**Polar metabolites in hearts of two mouse models of hypertrophic cardiomyopathy and their controls (HILIC, positive mode)**

Hearts were taken from mice carrying one of two sarcomere mutations that cause hypertrophic cardiomyopathy, R92W in cardiac troponin T or R403Q in myosin heavy chain, and from control mice for each model. All animals received saline and heparin injections as a resting-state baseline. Hearts were excised while still beating and frozen within seconds to preserve labile energy metabolites. Polar metabolites were then profiled by hydrophilic-interaction chromatography with mass spectrometry.

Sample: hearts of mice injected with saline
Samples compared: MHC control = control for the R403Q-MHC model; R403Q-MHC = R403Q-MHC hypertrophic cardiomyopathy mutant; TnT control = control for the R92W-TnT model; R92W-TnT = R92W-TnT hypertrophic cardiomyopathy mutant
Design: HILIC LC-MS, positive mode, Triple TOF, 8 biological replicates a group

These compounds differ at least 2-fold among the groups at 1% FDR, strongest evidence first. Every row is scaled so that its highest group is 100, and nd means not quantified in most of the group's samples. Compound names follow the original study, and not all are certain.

| Name | MHC control | R403Q-MHC | TnT control | R92W-TnT |
| --- | --- | --- | --- | --- |
| Creatinine | 79 | 100 | 90 | 23 |
| ADP-ribose | 30 | 28 | 34 | 100 |
| Cytidine | 60 | 100 | 77 | 34 |
| CAR 4:0 | 51 | 54 | 100 | 36 |
| CAR 18:2 | 43 | 18 | 100 | 26 |
| CAR 6:0 | 51 | 43 | 100 | 31 |
| NAD+ | 72 | 51 | 100 | 34 |
| Carnosine | 84 | 26 | 100 | 95 |
| Pantothenic acid | 61 | 53 | 100 | 29 |

Compared with their own controls, R92W-TnT hearts show lower NAD+, creatinine, pantothenic acid and short- and long-chain acylcarnitines, alongside higher ADP-ribose, a product of NAD+ breakdown. Carnosine is lower in R403Q-MHC hearts than in their controls. The two control groups also differ from each other, for example in acylcarnitines, so each mutant is best compared with its own control.